Zymomonas mobilis ZM4 proteome after ammonium is added to nitrogen-fixing cultures

Zymomonas mobilis, an ethanol-producing bacterium, can grow on dinitrogen gas as its sole nitrogen source by making nitrogenase and its helper proteins. Here anaerobic glucose cultures fixing N2 were given 15 mM ammonium chloride and sampled over two hours, alongside cultures that kept fixing N2 without ammonium. Ammonium is the preferred nitrogen source, so the nitrogen-fixation machinery is expected to be switched off once it becomes available.

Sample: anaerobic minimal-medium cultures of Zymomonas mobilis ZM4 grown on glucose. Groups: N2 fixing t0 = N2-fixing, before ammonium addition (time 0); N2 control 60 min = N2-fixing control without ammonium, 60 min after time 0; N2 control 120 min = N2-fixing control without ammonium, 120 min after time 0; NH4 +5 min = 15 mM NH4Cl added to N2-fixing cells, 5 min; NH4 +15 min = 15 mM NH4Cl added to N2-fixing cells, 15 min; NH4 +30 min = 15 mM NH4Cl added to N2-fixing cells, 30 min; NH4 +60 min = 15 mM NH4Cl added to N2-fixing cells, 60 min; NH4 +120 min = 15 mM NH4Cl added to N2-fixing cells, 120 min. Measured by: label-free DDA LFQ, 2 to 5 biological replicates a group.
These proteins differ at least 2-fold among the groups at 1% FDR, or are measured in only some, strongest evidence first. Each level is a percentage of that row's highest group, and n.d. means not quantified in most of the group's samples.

gene or accession	protein	N2 fixing t0	N2 control 60 min	N2 control 120 min	NH4 +5 min	NH4 +15 min	NH4 +30 min	NH4 +60 min	NH4 +120 min
ZMO1832	Iron-sulfur cluster assembly accessory protein	100	93	92	84	62	49	27	10
ZMO1833	Nitrogen-fixing NifU domain protein	100	97	95	85	61	38	19	7
ZMO1819	NifZ family protein	82	100	74	62	48	38	17	6
ZMO0208	GCN5-related N-acetyltransferase	18	21	20	72	86	100	72	47
ZMO1838	TOBE domain protein	100	86	54	48	28	12	11	20
ZMO0069	Major tail tube protein	100	81	75	71	47	38	20	27
ZMO1835	Homocitrate synthase	100	98	94	92	84	72	53	32
ZMO1817	FeMo cofactor biosynthesis protein NifB	100	96	95	92	79	58	43	26
ZMO1842	FAD:protein FMN transferase	100	82	75	63	45	34	28	35
nifW	Nitrogenase-stabilizing/protective protein NifW	95	100	100	92	76	68	54	29
ZMO0038		32	39	42	36	54	71	90	100
ZMO1417	DEAD/DEAH box helicase domain protein	48	50	48	51	56	67	95	100
ZMO1826	Nitrogenase iron-molybdenum cofactor biosynthesis protein NifE	98	100	97	94	83	67	58	36
ZMO0508	GCN5-related N-acetyltransferase	96	100	92	79	62	48	39	63
ZMO0026	Sel1 domain protein repeat-containing protein	51	46	43	46	51	58	82	100
ZMO0699	Uncharacterized protein	n.d.	46	12	100	n.d.	95	n.d.	n.d.
ZMO1827	Nitrogenase iron-molybdenum cofactor biosynthesis protein NifN	93	99	96	100	93	80	64	41
ZMO1831	NifQ family protein	98	84	100	92	91	81	68	44
ZMO1522	TonB-dependent receptor	100	55	34	94	65	67	55	59
ZMO0934	Uncharacterized protein	67	100	96	55	42	40	51	55
ZMOp101		70	100	65	52	50	27	43	51
ZMO0018		32	44	33	34	30	44	39	100
ZMO0736	Biotin carboxyl carrier protein of acetyl-CoA carboxylase	37	40	50	39	39	51	67	100
ZMO0391	Uncharacterized protein	62	100	78	41	39	48	n.d.	n.d.
ZMO1464	Uncharacterized protein	89	100	78	60	49	46	49	45
ZMO1403	Peptidase M23	65	75	100	52	45	53	55	68
ZMO1020	ornithine decarboxylase	48	58	50	75	100	80	68	63
ZMO1607	Septum formation initiator	92	100	84	70	61	44	68	62
hisB	Imidazoleglycerol-phosphate dehydratase	71	58	44	76	84	100	87	65
ZMO0613	Flagellar basal-body rod protein FlgC	74	45	46	76	76	100	62	43

Proteins from the nif cluster, including homocitrate synthase (NifV), NifB, NifZ, NifW, NifQ and the NifU-domain protein, stay near their maximum in the untreated nitrogen-fixing controls but fall progressively from 5 to 120 minutes after ammonium addition. Some proteins rise after ammonium addition, such as a GCN5-related acetyltransferase (ZMO0208), which peaks at 30 minutes, and the biotin carboxyl carrier protein of acetyl-CoA carboxylase, which climbs through 120 minutes.